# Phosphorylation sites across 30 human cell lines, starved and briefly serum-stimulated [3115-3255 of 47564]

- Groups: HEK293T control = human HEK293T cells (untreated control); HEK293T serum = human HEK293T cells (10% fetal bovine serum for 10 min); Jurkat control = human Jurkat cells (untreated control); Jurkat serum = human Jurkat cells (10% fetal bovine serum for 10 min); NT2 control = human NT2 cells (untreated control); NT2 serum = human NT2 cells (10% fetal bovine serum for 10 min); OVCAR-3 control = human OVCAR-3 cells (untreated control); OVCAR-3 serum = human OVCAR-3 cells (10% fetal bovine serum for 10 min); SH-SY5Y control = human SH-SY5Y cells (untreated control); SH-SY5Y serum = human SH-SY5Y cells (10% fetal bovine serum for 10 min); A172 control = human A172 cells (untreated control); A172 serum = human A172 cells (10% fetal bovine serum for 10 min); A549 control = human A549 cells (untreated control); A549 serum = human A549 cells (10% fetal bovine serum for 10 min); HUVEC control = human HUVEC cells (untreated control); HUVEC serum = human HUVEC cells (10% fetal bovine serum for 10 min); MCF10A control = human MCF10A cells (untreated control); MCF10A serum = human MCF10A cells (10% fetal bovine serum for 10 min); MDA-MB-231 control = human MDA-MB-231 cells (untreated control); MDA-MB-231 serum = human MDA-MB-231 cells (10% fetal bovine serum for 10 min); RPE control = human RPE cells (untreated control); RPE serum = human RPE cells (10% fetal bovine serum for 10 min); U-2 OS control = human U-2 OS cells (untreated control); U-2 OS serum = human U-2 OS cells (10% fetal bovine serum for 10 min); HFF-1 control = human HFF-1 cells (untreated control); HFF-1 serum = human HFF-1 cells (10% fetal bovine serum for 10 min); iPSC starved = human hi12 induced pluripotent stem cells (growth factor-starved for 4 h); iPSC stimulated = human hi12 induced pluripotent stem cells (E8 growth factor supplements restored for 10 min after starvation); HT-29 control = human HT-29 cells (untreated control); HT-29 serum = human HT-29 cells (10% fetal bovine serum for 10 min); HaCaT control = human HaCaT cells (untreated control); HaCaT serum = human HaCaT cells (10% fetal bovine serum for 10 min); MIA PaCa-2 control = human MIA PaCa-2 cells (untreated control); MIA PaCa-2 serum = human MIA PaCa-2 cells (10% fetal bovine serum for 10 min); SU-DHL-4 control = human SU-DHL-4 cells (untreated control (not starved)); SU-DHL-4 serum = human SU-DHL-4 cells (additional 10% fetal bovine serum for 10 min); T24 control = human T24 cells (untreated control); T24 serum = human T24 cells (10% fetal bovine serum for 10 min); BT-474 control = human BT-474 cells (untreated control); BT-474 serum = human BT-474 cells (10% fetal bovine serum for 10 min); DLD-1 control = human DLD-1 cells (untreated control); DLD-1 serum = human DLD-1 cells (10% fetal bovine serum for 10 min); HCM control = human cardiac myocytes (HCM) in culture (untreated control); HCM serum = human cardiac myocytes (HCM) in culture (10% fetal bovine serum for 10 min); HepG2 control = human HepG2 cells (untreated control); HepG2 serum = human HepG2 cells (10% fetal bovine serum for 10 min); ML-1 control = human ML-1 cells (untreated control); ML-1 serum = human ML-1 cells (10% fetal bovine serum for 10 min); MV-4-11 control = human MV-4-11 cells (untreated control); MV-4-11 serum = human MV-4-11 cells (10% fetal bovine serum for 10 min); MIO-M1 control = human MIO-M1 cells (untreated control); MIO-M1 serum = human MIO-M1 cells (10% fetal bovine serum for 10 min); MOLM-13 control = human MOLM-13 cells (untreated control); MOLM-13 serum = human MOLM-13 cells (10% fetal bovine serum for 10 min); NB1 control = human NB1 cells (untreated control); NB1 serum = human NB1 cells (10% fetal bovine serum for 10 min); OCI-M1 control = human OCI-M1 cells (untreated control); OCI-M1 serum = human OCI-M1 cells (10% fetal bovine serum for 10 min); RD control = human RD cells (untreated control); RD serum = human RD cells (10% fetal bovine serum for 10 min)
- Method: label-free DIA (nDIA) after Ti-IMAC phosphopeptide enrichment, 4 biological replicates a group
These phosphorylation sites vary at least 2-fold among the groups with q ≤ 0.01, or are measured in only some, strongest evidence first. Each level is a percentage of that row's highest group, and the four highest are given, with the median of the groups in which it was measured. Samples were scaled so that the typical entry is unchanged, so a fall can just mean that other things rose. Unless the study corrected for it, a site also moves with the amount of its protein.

| gene | site | accession | levels |
| --- | --- | --- | --- |
| PURA | S182 | Q00577 | HFF-1 serum (100), HCM control (85), HCM serum (63), ML-1 control (48), median of 34 (16) |
| TANC2 | T434 | Q9HCD6 | A549 control (100), A549 serum (91), MCF10A control (82), ML-1 control (72), median of 54 (29) |
| TMEM237 | S25 | Q96Q45 | Jurkat control (100), Jurkat serum (97), OVCAR-3 control (16), HEK293T control (11), median of 46 (2) |
| RBMX | S273 | P38159 | HEK293T control (100), SU-DHL-4 serum (53), SU-DHL-4 control (49), T24 serum (37), median of 40 (3) |
| SUPT20H | S519 | Q8NEM7 | MV-4-11 serum (100), MV-4-11 control (78), A172 serum (74), MCF10A serum (71), median of 36 (16) |
| CFL1 | S3 | P23528 | HFF-1 control (100), HUVEC serum (99), HFF-1 serum (99), HUVEC control (98), median of 60 (2) |
| SRRM2 | S358 | Q9UQ35 | SU-DHL-4 serum (100), MV-4-11 control (95), NT2 control (86), OCI-M1 serum (80), median of 44 (42) |
| MTUS1 | S1224 | Q9ULD2 | A549 control (100), A549 serum (79), DLD-1 serum (74), DLD-1 control (50), median of 40 (3) |
| PXN | S303 | P49023 | HUVEC control (100), HFF-1 control (100), MDA-MB-231 control (89), HUVEC serum (84), median of 56 (35) |
| PTPN12 | T569 | Q05209 | HUVEC serum (100), HUVEC control (77), A549 control (46), U-2 OS control (45), median of 44 (15) |
| PRRT3 | S815 | Q5FWE3 | HFF-1 control (100), RPE control (90), HFF-1 serum (80), A172 serum (66), median of 44 (14) |
| SH2B1 | S126 | Q9NRF2 | NB1 control (100), MIO-M1 control (83), ML-1 control (79), MIO-M1 serum (75), median of 40 (28) |
| TGFB1I1 | S143 | O43294 | HFF-1 control (100), HFF-1 serum (69), RPE control (57), RPE serum (42), median of 46 (3) |
| AMOT | S787 | Q4VCS5 | HEK293T control (100), MIO-M1 control (86), HaCaT control (77), HEK293T serum (66), median of 38 (6) |
| MYH10 | S1935 | P35580 | HCM serum (100), HCM control (83), HEK293T control (33), HepG2 control (25), median of 40 (8) |
| SHROOM2 | S1036 | Q13796 | HUVEC control (100), HUVEC serum (79), NT2 control (66), BT-474 control (56), median of 36 (12) |
| RANBP2 | S2804 | P49792 | Jurkat control (100), Jurkat serum (76), NT2 control (47), NT2 serum (45), median of 34 (13) |
| MED1 | S1453 | Q15648 | BT-474 serum (100), BT-474 control (98), NB1 control (27), NB1 serum (26), median of 48 (8) |
| KIF16B | S1172 | Q96L93 | BT-474 serum (100), BT-474 control (89), MOLM-13 serum (35), MOLM-13 control (28), median of 46 (4) |
| SSH3 | S70 | Q8TE77 | BT-474 serum (100), BT-474 control (93), HFF-1 serum (35), HFF-1 control (32), median of 46 (6) |
| ZNF281 | S651 | Q9Y2X9 | iPSC stimulated (100), U-2 OS serum (75), iPSC starved (67), U-2 OS control (62), median of 58 (12) |
| LSR | S530 | Q86X29 | HaCaT control (100), HaCaT serum (76), HT-29 serum (52), OVCAR-3 serum (49), median of 32 (18) |
| ZNF318 | S501 | Q5VUA4 | SU-DHL-4 control (100), SU-DHL-4 serum (86), MV-4-11 control (32), MV-4-11 serum (31), median of 60 (3) |
| DST | S7422 | Q03001 | MIA PaCa-2 serum (100), MIA PaCa-2 control (87), HFF-1 control (83), RPE serum (71), median of 34 (38) |
| GIPC1 | S232 | O14908 | HFF-1 serum (100), HUVEC serum (100), HUVEC control (100), HaCaT control (90), median of 56 (31) |
| ARHGAP26 | S584 | Q9UNA1 | MV-4-11 control (100), MV-4-11 serum (86), MIO-M1 serum (37), ML-1 serum (37), median of 44 (6) |
| ECT2 | S861 | Q9H8V3 | BT-474 control (100), HT-29 control (71), BT-474 serum (39), HEK293T control (33), median of 52 (4) |
| XPC | T169 | Q01831 | iPSC starved (100), iPSC stimulated (97), U-2 OS control (95), BT-474 control (91), median of 60 (21) |
| LARP1 | S517 | Q6PKG0 | MIA PaCa-2 serum (100), MIA PaCa-2 control (89), SU-DHL-4 serum (64), SU-DHL-4 control (62), median of 30 (11) |
| AHNAK | S3054 | Q09666 | HaCaT serum (100), HaCaT control (97), MDA-MB-231 serum (87), MDA-MB-231 control (83), median of 50 (25) |
| AHNAK | S3836 | Q09666 | HaCaT serum (100), HaCaT control (97), MDA-MB-231 serum (87), MDA-MB-231 control (83), median of 50 (25) |
| ARID5A | S23 | Q03989 | Jurkat serum (100), Jurkat control (88), HFF-1 control (74), RD control (53), median of 42 (11) |
| TACC2 | S1313 | O95359 | HaCaT control (100), HaCaT serum (80), OVCAR-3 control (47), OVCAR-3 serum (34), median of 24 (4) |
| CRACD | S53 | Q6ZU35 | NB1 control (100), SH-SY5Y control (85), NB1 serum (75), SH-SY5Y serum (70), median of 30 (2) |
| PLEKHG6 | S645 | Q3KR16 | HT-29 control (100), BT-474 control (93), DLD-1 control (89), HT-29 serum (81), median of 18 (36) |
| TBXA2R | S331 | P21731 | A172 serum (100), HFF-1 serum (96), A172 control (87), HFF-1 control (78), median of 42 (9) |
| FAM117A | S29 | Q9C073 | OCI-M1 control (100), OCI-M1 serum (86), SU-DHL-4 control (43), Jurkat serum (41), median of 58 (7) |
| PCF11 | S489 | O94913 | SU-DHL-4 control (100), SU-DHL-4 serum (98), SH-SY5Y control (98), Jurkat control (94), median of 56 (13) |
| ZNF445 | S927 | P59923 | HaCaT control (100), SU-DHL-4 control (86), SU-DHL-4 serum (70), HaCaT serum (48), median of 42 (12) |
| DYNC1I2 | S101 | Q13409 | HCM serum (100), HCM control (54), HUVEC control (35), HaCaT serum (34), median of 28 (10) |
| ZNF687 | S374 | Q8N1G0 | NT2 control (100), NT2 serum (98), MCF10A control (75), HepG2 control (75), median of 60 (31) |
| ATRX | S316 | P46100 | SH-SY5Y control (100), SH-SY5Y serum (80), SU-DHL-4 control (35), Jurkat control (31), median of 56 (4) |
| TNRC18 | S416 | O15417 | DLD-1 control (100), DLD-1 serum (77), HT-29 control (67), HaCaT serum (57), median of 44 (14) |
| SEC16A | T197 | O15027 | BT-474 serum (100), BT-474 control (70), NB1 serum (63), NB1 control (55), median of 52 (23) |
| MAP1A | T2058 | P78559 | HFF-1 serum (100), HCM control (69), HCM serum (65), HFF-1 control (65), median of 26 (25) |
| TGIF1 | S286 | Q15583 | iPSC stimulated (100), DLD-1 control (95), DLD-1 serum (88), A549 control (81), median of 56 (20) |
| PTBP1 | Y127 | P26599 | SU-DHL-4 control (100), SU-DHL-4 serum (79), MOLM-13 serum (69), MOLM-13 control (48), median of 46 (4) |
| SH3KBP1 | S587 | Q96B97 | HFF-1 control (100), MIO-M1 control (78), HT-29 control (76), RPE control (67), median of 60 (18) |
| SPECC1 | S826 | Q5M775 | MIO-M1 control (100), MIO-M1 serum (97), HCM control (69), RPE control (51), median of 36 (15) |
| FAM117A | S193 | Q9C073 | OCI-M1 control (100), OCI-M1 serum (88), MV-4-11 control (19), MV-4-11 serum (18), median of 58 (2) |
| TANK | S208 | Q92844 | HT-29 control (100), ML-1 serum (68), HT-29 serum (56), MCF10A serum (53), median of 28 (8) |
| EHD2 | S468 | Q9NZN4 | HFF-1 serum (100), HFF-1 control (100), HCM serum (53), HCM control (42), median of 42 (10) |
| SAMD4A | S665 | Q9UPU9 | HUVEC serum (100), U-2 OS serum (99), HFF-1 serum (77), U-2 OS control (71), median of 40 (15) |
| DOP1B | S1169 | Q9Y3R5 | BT-474 control (100), HCM control (70), HT-29 control (57), HCM serum (51), median of 54 (8) |
| TCF4 | S92 | P15884 | SH-SY5Y control (100), SH-SY5Y serum (98), OCI-M1 serum (71), OCI-M1 control (65), median of 40 (2) |
| GPRIN3 | S336 | Q6ZVF9 | A549 serum (100), A549 control (95), ML-1 control (51), NB1 control (36), median of 18 (10) |
| CHMP7 | S417 | Q8WUX9 | SU-DHL-4 serum (100), HUVEC serum (75), A172 serum (54), HUVEC control (54), median of 60 (13) |
| ATP7A | S1447 | Q04656 | A549 control (100), A549 serum (77), SH-SY5Y control (71), HCM serum (66), median of 50 (18) |
| MRTFB | T51 | Q9ULH7 | HEK293T control (100), MIO-M1 serum (76), HepG2 control (47), HCM control (44), median of 42 (5) |
| ACD | S349 | Q96AP0 | SU-DHL-4 control (100), SU-DHL-4 serum (88), Jurkat serum (68), Jurkat control (65), median of 58 (8) |
| INF2 | T420 | Q27J81 | HT-29 serum (100), HT-29 control (100), A172 control (76), A172 serum (74), median of 44 (27) |
| RIPOR1 | S22 | Q6ZS17 | HFF-1 control (100), HUVEC control (90), HFF-1 serum (89), HUVEC serum (82), median of 60 (11) |
| MRTFB | S543 | Q9ULH7 | U-2 OS control (100), A549 control (92), A549 serum (80), U-2 OS serum (78), median of 50 (32) |
| EFR3B | S212 | Q9Y2G0 | RD serum (100), RD control (79), ML-1 serum (70), ML-1 control (65), median of 32 (6) |
| CBX8 | S256 | Q9HC52 | ML-1 serum (100), MCF10A serum (51), HT-29 serum (48), MV-4-11 control (45), median of 58 (11) |
| TOP1 | S2 | P11387 | SU-DHL-4 serum (100), SU-DHL-4 control (86), DLD-1 serum (51), DLD-1 control (50), median of 44 (12) |
| EIF4G1 | T207 | Q04637 | OVCAR-3 control (100), OVCAR-3 serum (80), HUVEC serum (69), MIO-M1 control (60), median of 46 (30) |
| TNKS1BP1 | S724 | Q9C0C2 | HaCaT serum (100), HaCaT control (46), HT-29 serum (30), HT-29 control (29), median of 28 (7) |
| DGKQ | S17 | P52824 | BT-474 control (100), BT-474 serum (78), A172 control (61), HUVEC control (55), median of 50 (8) |
| MEF2C | S459 | Q06413 | SU-DHL-4 serum (100), SU-DHL-4 control (71), MV-4-11 control (64), MOLM-13 serum (59), median of 26 (6) |
| CRACDL | S881 | Q6NV74 | BT-474 control (100), BT-474 serum (41), ML-1 control (28), ML-1 serum (26), median of 24 (6) |
| ARHGEF11 | S255 | O15085 | NB1 control (100), NB1 serum (96), SH-SY5Y control (94), RPE control (92), median of 54 (41) |
| HNRNPU | S271 | Q00839 | U-2 OS serum (100), Jurkat serum (66), MOLM-13 control (48), U-2 OS control (45), median of 60 (8) |
| KCTD12 | S176 | Q96CX2 | HUVEC serum (100), NB1 serum (70), NB1 control (70), HUVEC control (60), median of 40 (11) |
| SPATS2L | S159 | Q9NUQ6 | HCM serum (100), HCM control (59), RD serum (39), MDA-MB-231 serum (30), median of 44 (2) |
| GTF2I | S517 | P78347 | SU-DHL-4 control (100), SU-DHL-4 serum (88), MOLM-13 control (37), MOLM-13 serum (33), median of 44 (3) |
| PLEKHA6 | S848 | Q9Y2H5 | HT-29 control (100), HT-29 serum (89), MCF10A serum (65), BT-474 serum (64), median of 40 (17) |
| FRMD4B | S662 | Q9Y2L6 | HT-29 control (100), HUVEC control (82), HT-29 serum (82), NB1 serum (66), median of 46 (8) |
| PSME3 | S43 | P61289 | MIA PaCa-2 control (100), MIA PaCa-2 serum (77), A549 control (59), DLD-1 control (55), median of 52 (17) |
| ATXN1 | S238 | P54253 | HFF-1 control (100), HFF-1 serum (77), RPE control (75), RPE serum (59), median of 46 (17) |
| FAM83H | S516 | Q6ZRV2 | HaCaT control (100), MCF10A control (100), HT-29 control (90), HaCaT serum (84), median of 42 (5) |
| PPFIA3 | S1164 | O75145 | NB1 control (100), NB1 serum (75), SH-SY5Y serum (54), RD control (51), median of 58 (9) |
| RASAL2 | S954 | Q9UJF2 | RPE serum (100), HFF-1 serum (29), MCF10A serum (28), HCM serum (25), median of 50 (4) |
| TTYH3 | S496 | Q9C0H2 | HCM control (100), HCM serum (64), HUVEC control (63), MIO-M1 control (45), median of 60 (13) |
| MAP2 | S1634 | P11137 | NB1 serum (100), RD serum (82), SH-SY5Y serum (79), RD control (68), median of 32 (3) |
| ABCC3 | S281 | O15438 | HT-29 serum (100), HT-29 control (86), HaCaT control (35), HaCaT serum (32), median of 34 (4) |
| ZDHHC5 | S398 | Q9C0B5 | HaCaT control (100), HFF-1 control (78), BT-474 control (49), MIO-M1 control (47), median of 60 (6) |
| IQSEC2 | S393 | Q5JU85 | A172 serum (100), iPSC stimulated (62), A549 control (60), HaCaT serum (59), median of 50 (11) |
| SEMA6A | S952 | Q9H2E6 | NT2 control (100), NT2 serum (73), iPSC starved (44), iPSC stimulated (40), median of 26 (<1) |
| TAF1D | S138 | Q9H5J8 | NT2 serum (100), HepG2 control (95), HepG2 serum (85), U-2 OS control (80), median of 58 (21) |
| NAP1L1 | T39 | P55209 | HCM control (100), HCM serum (65), HFF-1 serum (41), HEK293T control (37), median of 60 (11) |
| RGS14 | S218 | O43566 | Jurkat serum (100), MV-4-11 control (98), MV-4-11 serum (91), Jurkat control (83), median of 34 (8) |
| TNS1 | S974 | Q9HBL0 | HCM serum (100), HFF-1 serum (96), RPE serum (87), U-2 OS serum (38), median of 38 (4) |
| NES | S905 | P48681 | RD serum (100), RD control (86), iPSC stimulated (70), A172 serum (65), median of 38 (17) |
| ELFN1 | S735 | P0C7U0 | U-2 OS control (100), U-2 OS serum (96), MIA PaCa-2 serum (35), HFF-1 serum (32), median of 22 (11) |
| DSTN | S3 | P60981 | MIO-M1 serum (100), MIO-M1 control (95), ML-1 control (71), ML-1 serum (69), median of 60 (2) |
| OPTN | S342 | Q96CV9 | HFF-1 control (100), MDA-MB-231 serum (94), HFF-1 serum (84), RPE serum (79), median of 46 (11) |
| ARHGAP12 | S176 | Q8IWW6 | MIA PaCa-2 serum (100), HFF-1 serum (99), MIA PaCa-2 control (79), HCM serum (61), median of 60 (16) |
| ARHGAP18 | T260 | Q8N392 | HUVEC serum (100), HepG2 control (66), HUVEC control (65), HepG2 serum (65), median of 34 (14) |
| STIM2 | S697 | Q9P246 | ML-1 serum (100), NB1 serum (86), HCM serum (78), MIO-M1 serum (58), median of 54 (14) |
| TNIK | S720 | Q9UKE5 | iPSC stimulated (100), iPSC starved (88), RD serum (36), HT-29 control (35), median of 34 (14) |
| MCM10 | S593 | Q7L590 | OCI-M1 control (100), OCI-M1 serum (97), SH-SY5Y control (51), SH-SY5Y serum (51), median of 32 (10) |
| RDX | S533 | P35241 | A549 serum (100), MIO-M1 serum (80), HFF-1 serum (75), HCM serum (75), median of 30 (16) |
| AHNAK2 | S4477 | Q8IVF2 | A172 serum (100), A172 control (97), A549 serum (79), A549 control (71), median of 42 (13) |
| CLIP1 | S310 | P30622 | HFF-1 control (100), Jurkat control (75), T24 control (58), Jurkat serum (47), median of 56 (10) |
| NUP210 | T1844 | Q8TEM1 | MV-4-11 control (100), MV-4-11 serum (98), DLD-1 serum (95), MOLM-13 serum (91), median of 56 (55) |
| ARHGAP45 | S23 | Q92619 | SU-DHL-4 control (100), MV-4-11 control (98), MV-4-11 serum (97), SU-DHL-4 serum (95), median of 44 (6) |
| MCM7 | S121 | P33993 | OCI-M1 control (100), OCI-M1 serum (83), MOLM-13 serum (78), MOLM-13 control (69), median of 60 (20) |
| RIN1 | S3 | Q13671 | RPE control (100), HFF-1 control (87), RPE serum (84), HFF-1 serum (83), median of 40 (19) |
| UBE2O | S515 | Q9C0C9 | SU-DHL-4 control (100), SU-DHL-4 serum (52), MDA-MB-231 serum (44), ML-1 serum (44), median of 34 (4) |
| ZNF703 | S252 | Q9H7S9 | HEK293T control (100), HEK293T serum (91), HFF-1 control (40), HT-29 control (33), median of 48 (11) |
| SBNO1 | S697 | A3KN83 | iPSC starved (100), iPSC stimulated (98), MOLM-13 serum (91), MOLM-13 control (81), median of 52 (14) |
| SEC23IP | S737 | Q9Y6Y8 | MCF10A serum (100), ML-1 serum (44), T24 serum (44), HCM serum (38), median of 48 (10) |
| RASAL2 | S758 | Q9UJF2 | MDA-MB-231 control (100), U-2 OS control (98), HaCaT control (86), A172 control (82), median of 50 (19) |
| SH3PXD2A | S1043 | Q5TCZ1 | HFF-1 control (100), U-2 OS control (33), HaCaT control (27), RD control (25), median of 50 (6) |
| PROSER1 | S613 | Q86XN7 | SH-SY5Y control (100), SH-SY5Y serum (94), NB1 serum (89), NB1 control (85), median of 54 (40) |
| NAV3 | S988 | Q8IVL0 | HFF-1 control (100), MV-4-11 control (95), A172 control (52), MV-4-11 serum (50), median of 32 (6) |
| JMJD1C | S1228 | Q15652 | iPSC stimulated (100), iPSC starved (100), MOLM-13 serum (74), NT2 control (51), median of 56 (14) |
| L3MBTL2 | S683 | Q969R5 | MOLM-13 control (100), Jurkat control (88), MOLM-13 serum (87), Jurkat serum (83), median of 60 (13) |
| PHLDA3 | S119 | Q9Y5J5 | HFF-1 serum (100), RPE serum (82), HFF-1 control (76), MCF10A serum (70), median of 42 (13) |
| LRP12 | S749 | Q9Y561 | ML-1 serum (100), MIO-M1 serum (62), ML-1 control (61), RPE serum (61), median of 34 (6) |
| TACC2 | S1562 | O95359 | HaCaT serum (100), OVCAR-3 serum (44), HaCaT control (39), DLD-1 serum (28), median of 24 (2) |
| ARID1A | S715 | O14497 | iPSC stimulated (100), SH-SY5Y serum (99), iPSC starved (90), MV-4-11 control (79), median of 54 (20) |
| SH2D3C | S359 | Q8N5H7 | HUVEC control (100), HUVEC serum (60), SU-DHL-4 control (48), SU-DHL-4 serum (37), median of 22 (4) |
| SET | S7 | Q01105 | MCF10A control (100), NT2 serum (87), HaCaT serum (79), iPSC starved (60), median of 58 (5) |
| WAC | S511 | Q9BTA9 | HaCaT control (100), SU-DHL-4 control (93), HaCaT serum (81), SU-DHL-4 serum (79), median of 60 (2) |
| PDE4A | S209 | P27815 | HCM control (100), OCI-M1 control (90), OCI-M1 serum (90), HCM serum (81), median of 36 (14) |
| ARID1B | S1638 | Q8NFD5 | SH-SY5Y control (100), SH-SY5Y serum (83), iPSC starved (59), iPSC stimulated (54), median of 58 (6) |
| CPSF7 | S48 | Q8N684 | HaCaT control (100), HaCaT serum (97), SU-DHL-4 serum (95), SU-DHL-4 control (85), median of 60 (20) |
| MAST4 | S1779 | O15021 | MCF10A serum (100), RPE serum (68), MCF10A control (63), HCM serum (62), median of 50 (6) |
| ELF1 | S163 | P32519 | SU-DHL-4 control (100), SU-DHL-4 serum (88), HaCaT control (36), MOLM-13 control (35), median of 60 (8) |
| ITSN2 | S110 | Q9NZM3 | HUVEC control (100), HUVEC serum (74), HCM control (58), RD control (35), median of 42 (1) |
| FLNA | S2033 | P21333 | MIO-M1 serum (100), MIO-M1 control (99), HUVEC control (86), HFF-1 serum (69), median of 32 (2) |
| HBP1 | S380 | O60381 | MIO-M1 serum (100), HCM serum (70), ML-1 serum (51), RPE serum (47), median of 52 (15) |
| ARAP1 | S1435 | Q96P48 | HFF-1 serum (100), OVCAR-3 control (95), HepG2 serum (89), iPSC starved (59), median of 60 (20) |
| NHSL3 | S404 | Q9P206 | MCF10A control (100), MCF10A serum (99), RPE serum (73), HT-29 control (64), median of 52 (19) |
| DAAM2 | S656 | Q86T65 | HFF-1 control (100), HFF-1 serum (77), MIO-M1 control (35), RPE control (35), median of 24 (9) |
| TRIP10 | S351 | Q15642 | HFF-1 control (100), MCF10A control (94), HFF-1 serum (85), RPE control (68), median of 50 (15) |
| SIPA1L3 | S1382 | O60292 | ML-1 serum (100), OVCAR-3 serum (91), HCM serum (65), MCF10A serum (61), median of 44 (12) |
| VANGL1 | S45 | Q8TAA9 | MIO-M1 serum (100), OVCAR-3 control (85), ML-1 serum (84), HFF-1 serum (81), median of 54 (18) |
| TICRR | S938 | Q7Z2Z1 | HEK293T control (100), HEK293T serum (98), U-2 OS serum (41), NT2 serum (39), median of 32 (12) |